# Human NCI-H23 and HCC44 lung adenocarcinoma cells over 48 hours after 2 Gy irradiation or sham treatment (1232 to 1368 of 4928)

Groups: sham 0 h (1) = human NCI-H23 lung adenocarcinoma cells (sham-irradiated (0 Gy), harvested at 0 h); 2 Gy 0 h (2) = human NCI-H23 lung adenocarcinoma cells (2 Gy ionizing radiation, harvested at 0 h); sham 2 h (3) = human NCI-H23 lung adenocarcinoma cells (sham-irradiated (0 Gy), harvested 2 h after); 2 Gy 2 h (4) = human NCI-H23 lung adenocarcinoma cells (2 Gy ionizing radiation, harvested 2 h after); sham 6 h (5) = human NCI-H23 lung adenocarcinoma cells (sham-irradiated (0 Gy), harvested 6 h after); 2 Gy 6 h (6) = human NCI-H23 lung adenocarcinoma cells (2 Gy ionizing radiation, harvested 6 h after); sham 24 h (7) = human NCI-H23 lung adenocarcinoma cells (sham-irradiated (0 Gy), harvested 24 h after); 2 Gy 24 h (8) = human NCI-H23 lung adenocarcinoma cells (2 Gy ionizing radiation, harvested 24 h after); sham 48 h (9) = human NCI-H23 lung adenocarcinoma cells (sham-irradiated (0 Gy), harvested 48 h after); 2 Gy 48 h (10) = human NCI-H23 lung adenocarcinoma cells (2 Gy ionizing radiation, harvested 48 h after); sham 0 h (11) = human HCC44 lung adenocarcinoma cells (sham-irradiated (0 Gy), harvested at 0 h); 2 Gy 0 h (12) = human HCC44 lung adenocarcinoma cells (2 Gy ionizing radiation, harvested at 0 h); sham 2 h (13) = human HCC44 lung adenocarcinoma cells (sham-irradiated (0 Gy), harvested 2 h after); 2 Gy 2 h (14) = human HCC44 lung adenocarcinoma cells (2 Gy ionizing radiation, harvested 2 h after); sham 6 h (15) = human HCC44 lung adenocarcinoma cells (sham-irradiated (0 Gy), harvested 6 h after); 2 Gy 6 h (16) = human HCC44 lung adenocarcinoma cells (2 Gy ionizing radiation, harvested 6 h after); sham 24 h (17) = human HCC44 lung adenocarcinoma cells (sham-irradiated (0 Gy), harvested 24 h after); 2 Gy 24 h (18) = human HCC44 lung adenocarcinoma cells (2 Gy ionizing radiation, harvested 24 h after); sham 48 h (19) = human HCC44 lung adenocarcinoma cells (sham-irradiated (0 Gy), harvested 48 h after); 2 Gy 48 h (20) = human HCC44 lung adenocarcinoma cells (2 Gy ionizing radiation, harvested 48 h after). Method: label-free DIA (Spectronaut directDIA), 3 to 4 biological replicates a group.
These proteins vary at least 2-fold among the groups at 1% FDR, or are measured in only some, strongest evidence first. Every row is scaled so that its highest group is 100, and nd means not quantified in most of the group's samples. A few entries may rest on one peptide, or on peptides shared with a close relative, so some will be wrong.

Gene,Protein,sham 0 h (1),2 Gy 0 h (2),sham 2 h (3),2 Gy 2 h (4),sham 6 h (5),2 Gy 6 h (6),sham 24 h (7),2 Gy 24 h (8),sham 48 h (9),2 Gy 48 h (10),sham 0 h (11),2 Gy 0 h (12),sham 2 h (13),2 Gy 2 h (14),sham 6 h (15),2 Gy 6 h (16),sham 24 h (17),2 Gy 24 h (18),sham 48 h (19),2 Gy 48 h (20)
FOXM1,Forkhead box protein M1,94,78,85,100,82,84,94,97,68,60,30,38,29,32,31,36,24,23,36,22
MEN1,Menin,100,70,64,62,72,58,72,65,53,49,31,30,32,36,35,30,27,36,18,20
DHTKD1,2-oxoadipate dehydrogenase complex component E1,84,78,55,59,74,69,69,74,100,84,36,31,32,33,33,36,31,36,37,45
UTP20,Small subunit processome component 20 homolog,84,73,95,81,94,100,92,97,83,84,32,33,31,32,38,34,32,34,29,31
USP10,Ubiquitin carboxyl-terminal hydrolase 10,40,38,46,54,46,40,40,40,35,35,87,100,90,82,88,89,63,75,56,61
ZFYVE27,Protrudin,49,47,46,46,42,41,34,33,38,42,93,79,82,85,84,81,78,82,82,100
AKAP10,"A-kinase anchor protein 10, mitochondrial",64,65,76,78,68,75,74,79,78,100,32,22,53,34,34,34,40,30,33,32
GALNT2,Polypeptide N-acetylgalactosaminyltransferase 2,46,46,28,34,40,34,30,31,34,30,100,86,84,79,82,83,73,84,68,88
AP2S1,AP complex subunit sigma,39,36,32,36,34,31,35,34,32,33,89,88,91,94,94,94,79,100,82,90
THNSL1,Threonine synthase-like 1,100,91,67,75,87,79,71,74,77,66,31,31,29,35,29,27,31,35,34,43
RRP9,U3 small nucleolar RNA-interacting protein 2,100,55,59,60,62,54,51,55,46,53,26,34,26,26,31,27,18,25,14,15
DARS1,"Aspartate--tRNA ligase, cytoplasmic",77,75,77,81,92,84,88,93,100,91,36,39,38,36,36,37,40,35,37,40
ARF5,ADP-ribosylation factor 5,77,83,92,80,76,82,96,88,95,100,26,24,32,30,26,28,35,29,35,29
ELF2,ETS-related transcription factor Elf-2,32,41,37,42,27,30,36,31,30,31,96,88,89,96,93,100,82,84,95,90
CCDC88C,Protein Daple,30,29,28,29,27,25,29,33,23,42,91,76,100,96,86,93,86,78,92,97
FAHD2A,"Oxaloacetate tautomerase FAHD2A, mitochondrial",82,78,57,70,76,67,68,80,100,96,38,36,35,41,31,35,42,40,43,48
CDC20,Cell division cycle protein 20 homolog,76,72,80,93,90,100,75,99,38,48,52,47,59,66,44,92,33,49,22,30
SLC12A7,Solute carrier family 12 member 7,27,33,21,25,32,27,27,25,27,27,60,57,58,59,52,60,58,61,79,100
CPA4,Carboxypeptidase A4,8,nd,nd,26,6,nd,nd,nd,7,nd,60,45,60,47,53,53,57,100,33,44
GINS1,DNA replication complex GINS protein PSF1,52,57,76,81,65,73,87,100,88,91,24,14,28,27,16,22,41,20,26,21
SLC7A6,Y+L amino acid transporter 2,38,46,35,37,45,37,32,37,35,30,97,85,82,89,88,100,86,92,80,94
ARNT,Aryl hydrocarbon receptor nuclear translocator,74,62,89,71,74,87,83,85,100,91,33,32,30,38,39,35,43,40,42,41
EZR,Ezrin,36,39,30,47,39,35,32,32,35,34,84,100,79,88,86,84,86,91,92,96
CTDP1,RNA polymerase II subunit A C-terminal domain phosphatase,55,51,81,77,64,79,77,93,81,100,25,23,31,30,30,27,40,24,29,21
MFSD6,Major facilitator superfamily domain-containing protein 6,19,25,18,21,17,18,21,19,25,22,74,63,63,74,57,66,74,65,100,86
ENTPD7,Ectonucleoside triphosphate diphosphohydrolase 7,28,23,16,30,31,21,15,18,12,13,86,98,70,81,100,88,47,56,38,44
BBS2,BBSome complex member BBS2,52,59,65,45,71,89,100,85,98,77,nd,nd,nd,nd,nd,nd,nd,nd,nd,9
SRI,Sorcin,79,90,100,78,76,78,92,92,98,99,24,22,21,23,26,20,30,21,32,21
POLR2B,DNA-directed RNA polymerase II subunit RPB2,100,64,87,76,73,82,100,99,76,69,36,42,34,33,36,30,37,34,27,23
UBE2J2,Ubiquitin-conjugating enzyme E2 J2,38,38,32,33,31,27,21,26,23,28,100,79,75,77,82,89,55,64,57,51
SLC12A6,Solute carrier family 12 member 6,20,31,16,29,20,26,30,23,45,29,100,65,82,67,76,71,78,96,71,96
OGFRL1,Opioid growth factor receptor-like protein 1,72,100,90,68,83,91,91,75,85,90,26,18,21,23,18,22,27,28,44,45
NEFM,Neurofilament medium polypeptide,43,47,100,66,64,66,68,56,66,89,14,12,41,25,25,25,18,37,20,18
CAPRIN1,Caprin-1,43,37,55,42,41,42,38,32,26,29,84,90,80,93,100,87,83,88,84,62
KMT2A,Histone-lysine N-methyltransferase 2A,100,82,93,81,84,75,83,79,65,53,40,37,30,39,33,29,31,41,27,32
WDR70,WD repeat-containing protein 70,83,74,93,83,77,90,100,94,88,93,31,36,45,39,32,34,41,29,33,26
MAP2K2,Dual specificity mitogen-activated protein kinase kinase 2,61,65,66,62,61,85,74,93,100,80,25,26,25,19,24,25,34,26,28,30
FAM114A2,Protein FAM114A2,57,90,77,62,64,86,83,84,90,100,21,27,20,24,25,25,45,29,57,41
DNAJC3,DnaJ homolog subfamily C member 3,42,44,33,35,41,35,33,33,40,34,95,100,85,86,85,87,78,92,88,95
HSPA4,Heat shock 70 kDa protein 4,49,50,75,64,51,75,75,83,100,97,25,22,26,26,26,25,41,27,32,25
P4HB,Protein disulfide-isomerase,32,40,31,28,31,28,29,25,28,33,73,76,60,72,72,71,73,72,100,75
GATB,"Glutamyl-tRNA(Gln) amidotransferase subunit B, mitochondrial",50,46,31,41,45,36,34,36,35,33,95,94,79,87,79,84,81,88,87,100
LZTFL1,Leucine zipper transcription factor-like protein 1,58,66,70,55,49,73,73,84,81,100,nd,nd,17,13,nd,18,30,11,25,26
COA4,"Cytochrome c oxidase assembly factor 4 homolog, mitochondrial",72,87,100,83,71,92,92,89,72,68,33,46,41,40,41,30,35,24,31,21
RAB31,Ras-related protein Rab-31,48,46,38,45,42,43,36,39,39,36,100,94,80,90,84,88,81,89,81,91
PSMG3,Proteasome assembly chaperone 3,59,58,76,79,67,76,79,88,88,100,20,22,25,29,30,26,44,22,37,29
LPCAT2,Lysophosphatidylcholine acyltransferase 2,86,87,83,73,84,81,79,78,99,100,40,37,33,35,34,37,31,36,39,37
DDI2,Protein DDI1 homolog 2,70,67,94,87,73,96,92,96,100,100,35,25,31,32,29,31,43,26,32,27
FBXO30,F-box only protein 30,69,55,79,61,56,61,72,78,81,100,75,83,34,26,22,26,19,16,15,10
ABCD1,ATP-binding cassette sub-family D member 1,93,86,66,69,85,69,81,86,100,96,28,28,27,34,29,28,33,38,41,50
SGMS1,Phosphatidylcholine:ceramide cholinephosphotransferase 1,25,26,20,23,20,17,18,19,19,17,83,80,100,77,85,92,72,75,53,62
DIPK2A,Divergent protein kinase domain 2A,49,43,33,48,47,39,38,32,24,30,99,100,87,83,82,100,63,75,60,71
WNK1,Serine/threonine-protein kinase WNK1,63,64,84,74,68,89,79,84,96,100,28,33,36,36,34,35,37,30,37,29
COL4A1,Collagen alpha-1(IV) chain,30,22,25,31,11,17,19,19,30,23,90,82,72,72,63,89,77,90,100,94
ANXA11,Annexin A11,34,39,32,32,36,33,32,36,40,43,100,89,80,82,89,91,69,80,80,70
ERO1A,ERO1-like protein alpha,36,40,32,31,35,32,32,32,38,35,76,75,67,69,75,78,76,83,100,90
AP2B1,AP-2 complex subunit beta,42,43,43,45,41,42,44,46,44,40,97,95,90,92,98,94,88,100,87,89
ILK,Scaffold protein ILK,44,45,36,47,52,40,38,40,39,37,88,100,93,92,90,91,83,97,77,94
STAMBPL1,AMSH-like protease,29,33,28,33,33,31,34,32,28,28,85,100,80,88,84,75,85,94,55,59
CYBA,Cytochrome b-245 light chain,29,31,28,31,39,34,37,38,29,34,64,60,65,61,59,66,75,87,89,100
RPUSD4,"Pseudouridylate synthase RPUSD4, mitochondrial",58,61,44,59,65,47,41,45,26,21,100,94,90,90,81,98,82,98,75,95
BUB1B,Mitotic checkpoint serine/threonine-protein kinase BUB1 beta,63,61,70,68,69,94,73,100,55,64,31,28,37,33,32,40,34,32,28,26
CBLB,E3 ubiquitin-protein ligase CBL-B,30,23,29,37,28,27,30,33,43,38,39,36,56,44,45,52,89,76,100,94
TOPORS,E3 ubiquitin-protein ligase Topors,13,10,18,34,22,24,23,26,20,nd,70,100,87,85,74,70,74,56,36,63
ARL6,ADP-ribosylation factor-like protein 6,77,82,74,92,93,91,85,100,95,95,36,45,33,32,39,34,33,32,21,23
CDCA2,Cell division cycle-associated protein 2,100,52,44,45,48,44,58,48,31,27,28,34,21,23,21,21,17,25,11,18
NDUFA12,NADH dehydrogenase [ubiquinone] 1 alpha subcomplex subunit 12,48,53,36,40,44,35,32,33,31,29,97,100,84,86,92,93,92,98,89,94
FOXRED2,FAD-dependent oxidoreductase domain-containing protein 2,28,31,30,31,27,23,22,30,24,nd,100,85,86,79,75,90,82,79,83,89
PTPN9,Tyrosine-protein phosphatase non-receptor type 9,41,41,34,41,39,38,41,40,37,35,97,94,100,87,79,86,80,80,69,74
ERAP2,Endoplasmic reticulum aminopeptidase 2,11,14,13,21,11,nd,17,8,11,nd,72,68,70,70,75,79,88,88,100,100
COL5A2,Collagen alpha-2(V) chain,94,93,87,67,95,100,88,87,75,81,70,24,27,43,26,30,26,23,24,27
KCMF1,E3 ubiquitin-protein ligase KCMF1,59,62,84,73,74,85,75,100,96,97,20,30,27,28,29,24,39,20,28,25
LRRC40,Leucine-rich repeat-containing protein 40,73,67,77,89,79,87,87,99,100,96,35,39,34,35,34,35,42,32,36,40
GALNT10,Polypeptide N-acetylgalactosaminyltransferase 10,32,37,25,34,32,28,29,28,25,26,100,68,87,90,85,92,71,87,55,72
COPS7A,COP9 signalosome complex subunit 7a,74,71,92,79,83,86,82,99,94,100,35,31,42,37,44,42,47,37,43,37
RBM28,RNA-binding protein 28,100,60,60,58,67,59,64,63,63,55,21,31,21,20,25,25,23,26,20,23
IGLL5,Immunoglobulin lambda-like polypeptide 5,23,26,16,16,11,22,24,9,3,7,100,49,36,25,27,29,6,17,6,12
ORC6,Origin recognition complex subunit 6,43,45,41,43,45,42,36,35,33,27,90,88,99,95,100,98,93,83,93,92
INF2,Inverted formin-2,32,35,40,43,35,41,41,41,44,48,66,73,91,74,70,70,84,64,100,62
RBM24,RNA-binding protein 24,99,100,85,85,97,82,82,84,75,77,33,38,35,41,37,38,30,31,28,28
SERPING1,Plasma protease C1 inhibitor,33,41,31,32,25,24,24,19,15,13,100,82,54,51,54,52,25,37,18,24
PSMB10,Proteasome subunit beta type-10,14,22,22,13,13,28,23,20,18,nd,54,51,60,62,72,55,100,64,98,56
TRIM47,E3 ubiquitin-protein ligase TRIM47,71,76,74,100,71,84,89,96,84,87,17,31,29,27,29,26,32,16,30,26
TLE1,Transducin-like enhancer protein 1,15,16,31,28,19,24,22,23,24,30,38,42,100,50,54,60,70,60,63,55
TYMP,Thymidine phosphorylase,50,50,73,61,53,75,78,82,88,100,28,15,21,21,22,19,26,14,29,18
PIK3CD,"Phosphatidylinositol 4,5-bisphosphate 3-kinase catalytic subunit delta isoform",25,22,26,36,28,33,29,38,52,41,66,68,100,49,69,86,65,71,56,75
CCAR2,Cell cycle and apoptosis regulator protein 2,70,66,87,77,79,87,94,92,100,94,38,34,40,39,39,38,48,35,41,37
NAGK,N-acetyl-D-glucosamine kinase,54,60,85,79,64,76,84,100,80,82,24,27,34,29,26,30,44,20,23,18
EDRF1,Erythroid differentiation-related factor 1,32,36,39,47,42,52,39,48,38,41,72,87,84,80,93,100,76,64,64,71
GAS6,Growth arrest-specific protein 6,17,nd,45,44,4,nd,30,15,20,18,38,29,49,49,48,50,47,49,45,100
PLGRKT,Plasminogen receptor (KT),45,50,38,32,43,40,39,34,27,28,94,74,83,94,93,92,81,100,82,63
SSBP3,Single-stranded DNA-binding protein 3,37,39,40,34,38,32,40,30,29,32,71,64,69,67,86,80,79,68,100,77
HEATR5B,HEAT repeat-containing protein 5B,77,87,87,88,77,90,82,92,96,100,35,36,52,42,45,46,42,39,32,39
TXNDC15,Thioredoxin domain-containing protein 15,39,49,44,43,44,38,36,26,19,22,83,97,72,83,74,78,68,64,100,74
ARRB2,Beta-arrestin-2,78,64,78,81,78,92,93,100,86,86,20,nd,14,20,26,26,24,15,27,32
ZBTB8OS,Protein archease,64,48,72,84,69,76,71,100,86,82,nd,nd,nd,nd,nd,9,27,17,nd,nd
COPS6,COP9 signalosome complex subunit 6,67,58,77,71,67,77,79,86,93,100,34,28,43,37,36,38,46,35,43,35
TACC1,Transforming acidic coiled-coil-containing protein 1,28,33,40,32,30,38,36,32,32,36,52,70,89,77,76,75,83,68,100,73
ODAD3,Outer dynein arm-docking complex subunit 3,28,33,31,28,29,33,30,29,30,33,81,100,61,75,88,83,69,79,70,67
HLA-E,"HLA class I histocompatibility antigen, alpha chain E",32,29,24,27,19,23,19,33,30,28,92,100,82,70,66,78,47,56,62,68
PSIP1,PC4 and SFRS1-interacting protein,44,16,19,15,17,22,20,14,13,11,87,97,59,56,100,67,58,92,75,51
SNRNP200,U5 small nuclear ribonucleoprotein 200 kDa helicase,87,66,100,94,89,85,97,93,82,81,33,36,31,35,35,33,35,44,30,32
SLC50A1,Sugar transporter SWEET1,93,82,53,74,94,77,88,78,100,79,25,21,31,29,36,21,17,20,25,29
IQGAP3,Ras GTPase-activating-like protein IQGAP3,64,70,71,79,75,71,82,100,88,78,27,29,42,40,37,43,29,34,30,34
RPS21,Small ribosomal subunit protein eS21,45,53,60,39,54,40,36,31,26,31,100,95,85,81,95,94,68,68,91,63
WWTR1,WW domain-containing transcription regulator protein 1,41,38,41,36,43,33,33,31,27,36,87,97,83,80,100,81,83,77,67,64
UBQLN4,Ubiquilin-4,78,85,98,79,79,90,100,95,92,97,29,28,26,33,30,33,42,34,54,43
TOE1,Target of EGR1 protein 1,89,81,95,93,100,89,83,87,74,73,43,45,51,50,51,49,42,48,34,39
MLYCD,"Malonyl-CoA decarboxylase, mitochondrial",36,30,22,24,29,25,22,28,31,27,81,69,64,70,65,70,68,75,89,100
RPS29,Small ribosomal subunit protein uS14,54,54,55,57,53,48,49,40,40,38,97,94,92,85,100,92,83,88,92,86
DBF4,Protein DBF4 homolog A,44,48,44,59,68,71,66,100,50,51,nd,2,41,38,38,52,33,41,28,56
MAP1LC3B2/MAP1LC3B,Microtubule-associated protein 1 light chain 3 beta 2,38,38,27,32,29,30,27,30,32,42,100,96,91,82,86,82,67,59,63,64
DCTPP1,dCTP pyrophosphatase 1,60,65,85,72,59,89,89,88,90,100,23,20,17,21,24,21,35,21,36,23
PDCL3,Phosducin-like protein 3,67,67,100,85,72,84,79,95,81,96,23,17,28,24,24,28,37,23,27,19
RHPN2,Rhophilin-2,26,22,33,46,33,34,24,30,28,37,50,46,81,59,65,80,98,73,88,100
FAM20B,Glycosaminoglycan xylosylkinase,44,46,33,33,40,35,34,37,46,36,95,100,88,87,89,87,85,89,84,95
GPAM,"Glycerol-3-phosphate acyltransferase 1, mitochondrial",66,63,43,57,58,44,42,41,25,24,100,97,93,85,84,94,60,67,53,64
DLG1,Disks large homolog 1,40,40,33,37,39,37,35,36,45,36,71,78,63,70,69,68,73,82,95,100
DSG2,Desmoglein-2,34,39,31,31,36,31,36,34,29,32,75,78,58,72,75,73,73,78,100,80
FYCO1,FYVE and coiled-coil domain-containing protein 1,59,67,58,55,50,63,68,73,92,100,31,35,30,31,29,31,39,36,55,49
ABCB8,Mitochondrial potassium channel ATP-binding subunit,97,90,66,72,81,73,72,74,100,82,39,33,33,37,32,35,35,38,42,48
CNDP2,Cytosolic non-specific dipeptidase,57,56,80,78,66,83,87,96,100,92,30,25,24,23,25,24,39,21,31,24
PFDN2,Prefoldin subunit 2,61,73,89,68,65,89,80,85,96,100,25,25,25,30,28,25,35,22,38,25
CPNE5,Copine-5,100,95,76,76,79,77,65,75,66,78,41,40,43,40,30,37,32,29,32,37
PHC3,Polyhomeotic-like protein 3,33,34,33,33,31,29,31,33,36,33,99,75,98,88,95,86,84,100,78,85
ARMC8,Armadillo repeat-containing protein 8,68,62,89,87,76,95,91,100,95,99,29,28,43,40,38,40,44,33,36,30
AHCYL2,Adenosylhomocysteinase 3,48,51,56,54,62,55,68,75,100,83,30,29,40,41,41,45,31,34,50,59
NDUFAF7,"Protein arginine methyltransferase NDUFAF7, mitochondrial",78,79,57,65,76,68,68,73,100,83,35,34,30,34,30,33,35,39,44,51
ANKRD28,Serine/threonine-protein phosphatase 6 regulatory ankyrin repeat subunit A,55,53,66,78,61,75,77,95,100,89,21,19,26,20,21,22,32,21,24,20
KIF4A,Chromosome-associated kinesin KIF4A,93,90,82,76,100,83,92,93,47,50,35,33,27,35,37,34,29,37,30,23
TROAP,Tastin,44,48,62,55,71,87,58,100,48,61,36,33,29,41,26,52,19,26,24,20
POSTN,Periostin,21,29,16,20,26,20,17,14,9,8,100,72,59,50,84,63,34,53,21,20
EEPD1,Endonuclease/exonuclease/phosphatase family domain-containing protein 1,84,91,77,62,72,67,76,84,100,93,13,16,29,34,19,24,35,24,18,26
POLD1,DNA polymerase delta catalytic subunit,52,50,65,63,59,70,73,90,100,84,33,27,37,33,34,34,46,30,37,31
TMED3,Transmembrane emp24 domain-containing protein 3,97,93,71,78,86,88,86,84,100,86,37,34,32,33,30,35,28,32,30,32
MUTYH,Adenine DNA glycosylase,78,69,81,77,71,98,100,97,94,97,17,27,28,39,17,22,25,17,21,35
MTMR9,Myotubularin-related protein 9,85,82,72,83,82,80,85,91,92,100,42,37,45,46,36,39,40,37,30,39